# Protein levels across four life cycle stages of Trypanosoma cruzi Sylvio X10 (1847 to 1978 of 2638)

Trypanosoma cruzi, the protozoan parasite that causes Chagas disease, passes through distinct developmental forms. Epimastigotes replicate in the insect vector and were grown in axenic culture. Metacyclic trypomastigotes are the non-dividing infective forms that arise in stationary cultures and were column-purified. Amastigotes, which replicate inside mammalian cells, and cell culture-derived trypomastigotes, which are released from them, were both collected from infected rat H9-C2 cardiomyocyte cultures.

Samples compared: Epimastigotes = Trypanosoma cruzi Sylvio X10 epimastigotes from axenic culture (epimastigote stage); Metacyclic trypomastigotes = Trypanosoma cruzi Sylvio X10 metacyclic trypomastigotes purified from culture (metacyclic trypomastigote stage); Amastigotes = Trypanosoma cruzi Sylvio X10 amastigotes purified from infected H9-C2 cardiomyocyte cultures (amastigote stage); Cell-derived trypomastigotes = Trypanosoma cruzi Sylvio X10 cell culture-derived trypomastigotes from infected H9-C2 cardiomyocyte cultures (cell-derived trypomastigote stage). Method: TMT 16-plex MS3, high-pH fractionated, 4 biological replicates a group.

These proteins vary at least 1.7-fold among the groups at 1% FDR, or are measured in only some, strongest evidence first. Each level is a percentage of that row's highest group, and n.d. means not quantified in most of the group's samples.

- TCDM_02529 Rab-GAP TBC domain-containing protein — Epimastigotes = 42, Metacyclic trypomastigotes = 64, Amastigotes = 100, Cell-derived trypomastigotes = 63
- C4B63_84g74 Uncharacterized protein — Epimastigotes = 34, Metacyclic trypomastigotes = 100, Amastigotes = 29, Cell-derived trypomastigotes = 65
- C4B63_605g1 Putative retrotransposon hot spot (RHS) protein — Epimastigotes = 100, Metacyclic trypomastigotes = 73, Amastigotes = 58, Cell-derived trypomastigotes = 32
- TCDM_08797 Uncharacterized protein — Epimastigotes = 52, Metacyclic trypomastigotes = 51, Amastigotes = 95, Cell-derived trypomastigotes = 100
- C3747_14g97 Uncharacterized protein — Epimastigotes = 39, Metacyclic trypomastigotes = 100, Amastigotes = 43, Cell-derived trypomastigotes = 70
- C4B63_12g251 Flagellar-associated PapD-like — Epimastigotes = 39, Metacyclic trypomastigotes = 100, Amastigotes = 28, Cell-derived trypomastigotes = 61
- C4B63_76g66 DUF1663 domain-containing protein — Epimastigotes = 48, Metacyclic trypomastigotes = 100, Amastigotes = 42, Cell-derived trypomastigotes = 40
- C4B63_21g60 Uncharacterized protein — Epimastigotes = 30, Metacyclic trypomastigotes = 100, Amastigotes = 38, Cell-derived trypomastigotes = 72
- TCDM_06905 tRNA (guanine(26)-N(2))-dimethyltransferase — Epimastigotes = 100, Metacyclic trypomastigotes = 44, Amastigotes = 45, Cell-derived trypomastigotes = 94
- TCDM_02058 Uncharacterized protein — Epimastigotes = 46, Metacyclic trypomastigotes = 100, Amastigotes = 73, Cell-derived trypomastigotes = 79
- TCDM_04579 Dynein heavy chain — Epimastigotes = 35, Metacyclic trypomastigotes = 100, Amastigotes = 39, Cell-derived trypomastigotes = 73
- TCDM_05797 Dynein axonemal assembly factor 4 — Epimastigotes = 95, Metacyclic trypomastigotes = 49, Amastigotes = 51, Cell-derived trypomastigotes = 100
- TCDM_05201 Dynein heavy chain — Epimastigotes = 51, Metacyclic trypomastigotes = 100, Amastigotes = 33, Cell-derived trypomastigotes = 83
- C4B63_193g13 Nodulin-like domain-containing protein — Epimastigotes = 100, Metacyclic trypomastigotes = 44, Amastigotes = 35, Cell-derived trypomastigotes = 29
- TCDM_00519 RNA-binding protein — Epimastigotes = 100, Metacyclic trypomastigotes = 47, Amastigotes = 65, Cell-derived trypomastigotes = 61
- TCDM_09507 Uncharacterized protein — Epimastigotes = 50, Metacyclic trypomastigotes = 71, Amastigotes = 100, Cell-derived trypomastigotes = 44
- C4B63_50g6 Conserved oligomeric Golgi complex subunit 7 — Epimastigotes = 44, Metacyclic trypomastigotes = 60, Amastigotes = 100, Cell-derived trypomastigotes = 82
- Tc00.1047053506753.180 Uncharacterized protein — Epimastigotes = 100, Metacyclic trypomastigotes = 39, Amastigotes = 66, Cell-derived trypomastigotes = 51
- C3747_19g192 Putative mitochondrial RNA binding complex 1 subunit — Epimastigotes = 100, Metacyclic trypomastigotes = 38, Amastigotes = 42, Cell-derived trypomastigotes = 39
- C4B63_6g487 Uncharacterized protein — Epimastigotes = 33, Metacyclic trypomastigotes = 100, Amastigotes = 47, Cell-derived trypomastigotes = 68
- C4B63_55g168 Uncharacterized protein — Epimastigotes = 36, Metacyclic trypomastigotes = 100, Amastigotes = 40, Cell-derived trypomastigotes = 69
- C3747_23g342 ubiquitinyl hydrolase 1 — Epimastigotes = 86, Metacyclic trypomastigotes = 100, Amastigotes = 41, Cell-derived trypomastigotes = 50
- Tc00.1047053503669.20 Uncharacterized protein — Epimastigotes = 32, Metacyclic trypomastigotes = 100, Amastigotes = 55, Cell-derived trypomastigotes = 51
- C3747_10g436 Putative mitochondrial RNA binding protein — Epimastigotes = 100, Metacyclic trypomastigotes = 53, Amastigotes = 59, Cell-derived trypomastigotes = 44
- TCDM_06634 Dynein heavy chain — Epimastigotes = 31, Metacyclic trypomastigotes = 100, Amastigotes = 27, Cell-derived trypomastigotes = 81
- TCDM_03159 Growth arrest-specific protein 8 domain-containing protein — Epimastigotes = 35, Metacyclic trypomastigotes = 100, Amastigotes = 35, Cell-derived trypomastigotes = 77
- Tc00.1047053508409.40 Intraflagellar transport protein B2 — Epimastigotes = 51, Metacyclic trypomastigotes = 100, Amastigotes = 98, Cell-derived trypomastigotes = 98
- C3747_125g7 Putative flagellar protofilament ribbon protein — Epimastigotes = 44, Metacyclic trypomastigotes = 100, Amastigotes = 27, Cell-derived trypomastigotes = 74
- C4B63_233g11 Nexin-dynein regulatory complex 4 — Epimastigotes = 48, Metacyclic trypomastigotes = 100, Amastigotes = 36, Cell-derived trypomastigotes = 64
- ECC02_000357 sterol 22-desaturase — Epimastigotes = 85, Metacyclic trypomastigotes = 100, Amastigotes = 37, Cell-derived trypomastigotes = 45
- C4B63_133g46 Malate dehydrogenase — Epimastigotes = 44, Metacyclic trypomastigotes = 67, Amastigotes = 32, Cell-derived trypomastigotes = 100
- TCDM_01002 Serine/threonine protein phosphatase 2A regulatory subunit — Epimastigotes = 51, Metacyclic trypomastigotes = 59, Amastigotes = 100, Cell-derived trypomastigotes = 71
- C4B63_45g139 non-specific serine/threonine protein kinase — Epimastigotes = 60, Metacyclic trypomastigotes = 100, Amastigotes = 40, Cell-derived trypomastigotes = 37
- C4B63_33g380 Mucin-associated surface protein (MASP) — Epimastigotes = 38, Metacyclic trypomastigotes = 37, Amastigotes = 50, Cell-derived trypomastigotes = 100
- C3747_101g86 Uncharacterized protein — Epimastigotes = 70, Metacyclic trypomastigotes = 100, Amastigotes = 56, Cell-derived trypomastigotes = 43
- TCDM_05593 DUF4833 domain-containing protein — Epimastigotes = 32, Metacyclic trypomastigotes = 100, Amastigotes = 40, Cell-derived trypomastigotes = 75
- C4B63_27g208 RING-type domain-containing protein — Epimastigotes = 46, Metacyclic trypomastigotes = 36, Amastigotes = 100, Cell-derived trypomastigotes = 86
- ECC02_004614 Cleavage and polyadenylation specificity factor subunit 5 — Epimastigotes = 33, Metacyclic trypomastigotes = 99, Amastigotes = 100, Cell-derived trypomastigotes = 85
- C4B63_2g799 tRNA wybutosine-synthesizing protein 4 — Epimastigotes = 100, Metacyclic trypomastigotes = 57, Amastigotes = 40, Cell-derived trypomastigotes = 48
- TCDM_09119 GDP-L-fucose synthase — Epimastigotes = 38, Metacyclic trypomastigotes = 71, Amastigotes = 59, Cell-derived trypomastigotes = 100
- TCDM_06936 Protein kinase — Epimastigotes = 37, Metacyclic trypomastigotes = 94, Amastigotes = 62, Cell-derived trypomastigotes = 100
- TCDM_02057 Tetratricopeptide repeat domain 39B — Epimastigotes = 48, Metacyclic trypomastigotes = 52, Amastigotes = 100, Cell-derived trypomastigotes = 59
- C3747_150g10 200 kDa antigen p200 — Epimastigotes = 48, Metacyclic trypomastigotes = 52, Amastigotes = 100, Cell-derived trypomastigotes = 44
- Tc00.1047053409117.10 Dynein light chain — Epimastigotes = 51, Metacyclic trypomastigotes = 100, Amastigotes = 30, Cell-derived trypomastigotes = 65
- Tc00.1047053506475.130 Uncharacterized protein — Epimastigotes = 78, Metacyclic trypomastigotes = 38, Amastigotes = 100, Cell-derived trypomastigotes = 67
- MOQ_004735 Kinesin, putative — Epimastigotes = 100, Metacyclic trypomastigotes = 100, Amastigotes = 38, Cell-derived trypomastigotes = 42
- TCDM_00457 Uncharacterized protein — Epimastigotes = 53, Metacyclic trypomastigotes = 61, Amastigotes = 100, Cell-derived trypomastigotes = 50
- TCDM_05015 Cytochrome c oxidase subunit IV — Epimastigotes = 49, Metacyclic trypomastigotes = 100, Amastigotes = 74, Cell-derived trypomastigotes = 48
- TCDM_03530 PSP1 C-terminal domain-containing protein — Epimastigotes = 72, Metacyclic trypomastigotes = 43, Amastigotes = 59, Cell-derived trypomastigotes = 100
- TCDM_04448 Uncharacterized protein — Epimastigotes = 77, Metacyclic trypomastigotes = 100, Amastigotes = 38, Cell-derived trypomastigotes = 88
- C3747_7g306 Putative dual specificity protein phosphatase — Epimastigotes = 53, Metacyclic trypomastigotes = 100, Amastigotes = 38, Cell-derived trypomastigotes = 65
- TCDM_02831 glucose-6-phosphate 1-epimerase — Epimastigotes = 41, Metacyclic trypomastigotes = 100, Amastigotes = 38, Cell-derived trypomastigotes = 35
- C4B63_31g220 Uncharacterized protein — Epimastigotes = 64, Metacyclic trypomastigotes = 64, Amastigotes = 100, Cell-derived trypomastigotes = 44
- C4B63_52g35 RNA uridylyltransferase — Epimastigotes = 100, Metacyclic trypomastigotes = 41, Amastigotes = 50, Cell-derived trypomastigotes = 47
- C4B63_16g155 Short-chain dehydrogenase — Epimastigotes = 100, Metacyclic trypomastigotes = 45, Amastigotes = 49, Cell-derived trypomastigotes = 57
- C4B63_21g38 Cilia- and flagella-associated protein 45 — Epimastigotes = 41, Metacyclic trypomastigotes = 100, Amastigotes = 35, Cell-derived trypomastigotes = 72
- C3747_69g217 Putative dynein light chain — Epimastigotes = 50, Metacyclic trypomastigotes = 100, Amastigotes = 38, Cell-derived trypomastigotes = 75
- TCDM_07645 EF-hand domain-containing family member C2 — Epimastigotes = 35, Metacyclic trypomastigotes = 100, Amastigotes = 35, Cell-derived trypomastigotes = 65
- TCDM_14188 COX assembly mitochondrial protein — Epimastigotes = 100, Metacyclic trypomastigotes = 58, Amastigotes = 39, Cell-derived trypomastigotes = 46
- Tc00.1047053508355.10 Uncharacterized protein — Epimastigotes = 75, Metacyclic trypomastigotes = 37, Amastigotes = 100, Cell-derived trypomastigotes = 62
- C4B63_22g163 Putative calpain cysteine peptidase — Epimastigotes = 37, Metacyclic trypomastigotes = 100, Amastigotes = 49, Cell-derived trypomastigotes = 67
- C3747_4g773 adenine phosphoribosyltransferase — Epimastigotes = 100, Metacyclic trypomastigotes = 82, Amastigotes = 38, Cell-derived trypomastigotes = 100
- C4B63_23g85 Leucine-rich repeat-containing protein — Epimastigotes = 34, Metacyclic trypomastigotes = 40, Amastigotes = 100, Cell-derived trypomastigotes = 62
- C4B63_175g16 Pre-mRNA-processing factor 19 — Epimastigotes = 100, Metacyclic trypomastigotes = 78, Amastigotes = 63, Cell-derived trypomastigotes = 48
- C3747_488g5 Uncharacterized protein — Epimastigotes = 100, Metacyclic trypomastigotes = 38, Amastigotes = 85, Cell-derived trypomastigotes = 54
- C4B63_69g318c Uncharacterized protein — Epimastigotes = 49, Metacyclic trypomastigotes = 100, Amastigotes = 42, Cell-derived trypomastigotes = 90
- TCDM_08893 Aminoglycoside phosphotransferase domain-containing protein — Epimastigotes = 100, Metacyclic trypomastigotes = 100, Amastigotes = 45, Cell-derived trypomastigotes = 87
- C4B63_16g95 RNA helicase — Epimastigotes = 100, Metacyclic trypomastigotes = 54, Amastigotes = 46, Cell-derived trypomastigotes = 60
- C4B63_80g16 Uncharacterized protein — Epimastigotes = 39, Metacyclic trypomastigotes = 96, Amastigotes = 100, Cell-derived trypomastigotes = 83
- C3747_264g14 Putative ABC transporter — Epimastigotes = 100, Metacyclic trypomastigotes = 66, Amastigotes = 39, Cell-derived trypomastigotes = 84
- C4B63_227g5 Transmembrane protein — Epimastigotes = 100, Metacyclic trypomastigotes = 61, Amastigotes = 38, Cell-derived trypomastigotes = 47
- MOQ_000680 glutamine--fructose-6-phosphate transaminase (isomerizing) — Epimastigotes = 100, Metacyclic trypomastigotes = 63, Amastigotes = 39, Cell-derived trypomastigotes = 88
- C4B63_49g685c snRNP core protein D1 — Epimastigotes = 65, Metacyclic trypomastigotes = 57, Amastigotes = 100, Cell-derived trypomastigotes = 42
- Tc00.1047053509911.90 Peptidase, putative — Epimastigotes = 41, Metacyclic trypomastigotes = 47, Amastigotes = 72, Cell-derived trypomastigotes = 100
- C3747_50g161 FAM91 N-terminal domain-containing protein — Epimastigotes = 66, Metacyclic trypomastigotes = 44, Amastigotes = 100, Cell-derived trypomastigotes = 41
- C4B63_32g221 Putative Glycerophosphoryl diester phosphodiesterase family — Epimastigotes = 47, Metacyclic trypomastigotes = 100, Amastigotes = 52, Cell-derived trypomastigotes = 53
- TCDM_11062 Chaperone DNAJ protein — Epimastigotes = 49, Metacyclic trypomastigotes = 82, Amastigotes = 100, Cell-derived trypomastigotes = 59
- TCDM_02478 Uncharacterized protein — Epimastigotes = 38, Metacyclic trypomastigotes = 100, Amastigotes = 36, Cell-derived trypomastigotes = 78
- C3747_18g145 Putative enoyl-CoA hydratase, mitochondrial — Epimastigotes = 100, Metacyclic trypomastigotes = 86, Amastigotes = 97, Cell-derived trypomastigotes = 50
- Tc00.1047053505163.60 Rho termination factor N-terminal domain-containing protein — Epimastigotes = 32, Metacyclic trypomastigotes = 100, Amastigotes = 52, Cell-derived trypomastigotes = 48
- TCDM_06202 Fatty acyl CoA synthetase 2 — Epimastigotes = 53, Metacyclic trypomastigotes = 43, Amastigotes = 100, Cell-derived trypomastigotes = 50
- TCDM_08593 Dynein regulatory complex subunit 2 — Epimastigotes = 46, Metacyclic trypomastigotes = 100, Amastigotes = 33, Cell-derived trypomastigotes = 58
- C4B63_55g179 Flagellar Member 3 — Epimastigotes = 38, Metacyclic trypomastigotes = 100, Amastigotes = 49, Cell-derived trypomastigotes = 51
- TCDM_13774 Uncharacterized protein — Epimastigotes = 33, Metacyclic trypomastigotes = 100, Amastigotes = 36, Cell-derived trypomastigotes = 46
- TCDM_03024 Flagellar radial spoke protein — Epimastigotes = 36, Metacyclic trypomastigotes = 100, Amastigotes = 33, Cell-derived trypomastigotes = 77
- C4B63_27g211 Uncharacterized protein — Epimastigotes = 45, Metacyclic trypomastigotes = 71, Amastigotes = 100, Cell-derived trypomastigotes = 52
- C4B63_6g259 Translation initiation factor eIF2B subunit gamma — Epimastigotes = 47, Metacyclic trypomastigotes = 53, Amastigotes = 99, Cell-derived trypomastigotes = 100
- TCDM_05149 Transmembrane protein — Epimastigotes = 100, Metacyclic trypomastigotes = 66, Amastigotes = 55, Cell-derived trypomastigotes = 44
- C4B63_22g183 Uncharacterized protein — Epimastigotes = 55, Metacyclic trypomastigotes = 45, Amastigotes = 100, Cell-derived trypomastigotes = 57
- C4B63_26g252 Putative nucleosome assembly protein-like protein — Epimastigotes = 100, Metacyclic trypomastigotes = 50, Amastigotes = 66, Cell-derived trypomastigotes = 99
- C4B63_32g268 Putative lysophospholipase — Epimastigotes = 100, Metacyclic trypomastigotes = 62, Amastigotes = 48, Cell-derived trypomastigotes = 55
- TCDM_06750 Phosphatidylserine synthase — Epimastigotes = 100, Metacyclic trypomastigotes = 40, Amastigotes = 47, Cell-derived trypomastigotes = 99
- Tc00.1047053511751.22 Ubiquitin-like domain-containing protein — Epimastigotes = 28, Metacyclic trypomastigotes = 100, Amastigotes = 34, Cell-derived trypomastigotes = 74
- C4B63_73g70 Putative retrotransposon hot spot (RHS) protein — Epimastigotes = 100, Metacyclic trypomastigotes = 97, Amastigotes = 58, Cell-derived trypomastigotes = 44
- C3747_9g96 Xrn1 N-terminal domain-containing protein — Epimastigotes = 100, Metacyclic trypomastigotes = 95, Amastigotes = 60, Cell-derived trypomastigotes = 35
- TCDM_00251 Aminopeptidase — Epimastigotes = 51, Metacyclic trypomastigotes = 56, Amastigotes = 100, Cell-derived trypomastigotes = 80
- C4B63_4g341 Putative GPI-anchor transamidase subunit 8 (GPI8) — Epimastigotes = 77, Metacyclic trypomastigotes = 81, Amastigotes = 29, Cell-derived trypomastigotes = 100
- TCDM_01139 Dynein heavy chain — Epimastigotes = 32, Metacyclic trypomastigotes = 100, Amastigotes = 33, Cell-derived trypomastigotes = 81
- C4B63_43g142 Putative mitochondrial structure specific endonuclease I (SSE-1) — Epimastigotes = 90, Metacyclic trypomastigotes = 100, Amastigotes = 77, Cell-derived trypomastigotes = 49
- C4B63_25g294 Thioredoxin domain-containing protein — Epimastigotes = 100, Metacyclic trypomastigotes = 75, Amastigotes = 49, Cell-derived trypomastigotes = 70
- TCDM_01271 RRM domain-containing protein — Epimastigotes = 100, Metacyclic trypomastigotes = 41, Amastigotes = 74, Cell-derived trypomastigotes = 57
- C3747_28g19 valine--tRNA ligase — Epimastigotes = 42, Metacyclic trypomastigotes = 52, Amastigotes = 87, Cell-derived trypomastigotes = 100
- Tc00.1047053509671.110 Uncharacterized protein — Epimastigotes = 48, Metacyclic trypomastigotes = 100, Amastigotes = 66, Cell-derived trypomastigotes = 97
- TCDM_02411 UTP--glucose-1-phosphate uridylyltransferase — Epimastigotes = 45, Metacyclic trypomastigotes = 79, Amastigotes = 64, Cell-derived trypomastigotes = 100
- C4B63_52g162 EF-hand domain-containing protein — Epimastigotes = 36, Metacyclic trypomastigotes = 100, Amastigotes = 33, Cell-derived trypomastigotes = 62
- C3747_19g182 Ribosome assembly factor mrt4 — Epimastigotes = 100, Metacyclic trypomastigotes = 48, Amastigotes = 35, Cell-derived trypomastigotes = 59
- C4B63_8g490 RRM domain-containing protein — Epimastigotes = 100, Metacyclic trypomastigotes = 48, Amastigotes = 59, Cell-derived trypomastigotes = 62
- C4B63_4g429 Putative RNA-binding protein — Epimastigotes = 100, Metacyclic trypomastigotes = 45, Amastigotes = 74, Cell-derived trypomastigotes = 57
- C4B63_57g131 Glutamate dehydrogenase — Epimastigotes = 85, Metacyclic trypomastigotes = 100, Amastigotes = 37, Cell-derived trypomastigotes = 72
- C4B63_7g325 Putative ankyrin — Epimastigotes = 46, Metacyclic trypomastigotes = 45, Amastigotes = 100, Cell-derived trypomastigotes = 45
- C3747_137g102 Putative heat shock protein DNAJ — Epimastigotes = 69, Metacyclic trypomastigotes = 55, Amastigotes = 48, Cell-derived trypomastigotes = 100
- C4B63_7g146 Uncharacterized protein — Epimastigotes = 100, Metacyclic trypomastigotes = 77, Amastigotes = 94, Cell-derived trypomastigotes = 49
- C4B63_111g29 UBX domain-containing protein — Epimastigotes = 100, Metacyclic trypomastigotes = 56, Amastigotes = 51, Cell-derived trypomastigotes = 62
- C4B63_137g41 Putative heat shock protein 70 (Hsp70) — Epimastigotes = 53, Metacyclic trypomastigotes = 47, Amastigotes = 100, Cell-derived trypomastigotes = 86
- Tc00.1047053509153.120 Medium-chain specific acyl-CoA dehydrogenase, mitochondrial — Epimastigotes = 49, Metacyclic trypomastigotes = 100, Amastigotes = 75, Cell-derived trypomastigotes = 60
- TCDM_03997 Spliced leader RNA PSE-promoter transcription factor — Epimastigotes = 91, Metacyclic trypomastigotes = 100, Amastigotes = 72, Cell-derived trypomastigotes = 50
- C4B63_42g187 Uncharacterized protein — Epimastigotes = 100, Metacyclic trypomastigotes = 44, Amastigotes = 43, Cell-derived trypomastigotes = 44
- C4B63_52g168 Uncharacterized protein — Epimastigotes = 34, Metacyclic trypomastigotes = 100, Amastigotes = 45, Cell-derived trypomastigotes = 70
- TCDM_02875 Mitochondrial RNA binding complex 1 subunit — Epimastigotes = 47, Metacyclic trypomastigotes = 51, Amastigotes = 65, Cell-derived trypomastigotes = 100
- C4B63_69g57c Thioredoxin — Epimastigotes = 79, Metacyclic trypomastigotes = 100, Amastigotes = 42, Cell-derived trypomastigotes = 77
- TCDM_02029 Repressor activator protein 1 — Epimastigotes = 41, Metacyclic trypomastigotes = 74, Amastigotes = 93, Cell-derived trypomastigotes = 100
- TCDM_09736 3-methylcrotonyl-CoA carboxylase — Epimastigotes = 54, Metacyclic trypomastigotes = 100, Amastigotes = 89, Cell-derived trypomastigotes = 41
- C3747_25g26 Putative G-actin binding protein — Epimastigotes = 100, Metacyclic trypomastigotes = 76, Amastigotes = 99, Cell-derived trypomastigotes = 41
- C4B63_249g22 Putative dihydrolipoamide dehydrogenase — Epimastigotes = 40, Metacyclic trypomastigotes = 88, Amastigotes = 52, Cell-derived trypomastigotes = 100
- Tc00.1047053508461.174 Splicing factor 3B subunit 10 — Epimastigotes = 79, Metacyclic trypomastigotes = 45, Amastigotes = 100, Cell-derived trypomastigotes = 46
- C4B63_4g177 AAA+ ATPase domain-containing protein — Epimastigotes = 90, Metacyclic trypomastigotes = 90, Amastigotes = 100, Cell-derived trypomastigotes = 51
- ECC02_007471 Uncharacterized protein — Epimastigotes = 46, Metacyclic trypomastigotes = 100, Amastigotes = 50, Cell-derived trypomastigotes = 50
- C4B63_289g10 Putative retrotransposon hot spot (RHS) protein — Epimastigotes = 74, Metacyclic trypomastigotes = 100, Amastigotes = 56, Cell-derived trypomastigotes = 50
- TCDM_03556 Adenylyl cyclase — Epimastigotes = 45, Metacyclic trypomastigotes = 100, Amastigotes = 41, Cell-derived trypomastigotes = 86
- C4B63_178g43 tRNA ligase phosphodiesterase domain-containing protein — Epimastigotes = 45, Metacyclic trypomastigotes = 49, Amastigotes = 99, Cell-derived trypomastigotes = 100
- C4B63_20g302 Putative Flagellar attachment zone protein 1 — Epimastigotes = 53, Metacyclic trypomastigotes = 100, Amastigotes = 95, Cell-derived trypomastigotes = 63
- C3747_32g174 UDP-GlcNAc:polypeptide N-acetylglucosaminyltransferase — Epimastigotes = 100, Metacyclic trypomastigotes = 52, Amastigotes = 45, Cell-derived trypomastigotes = 80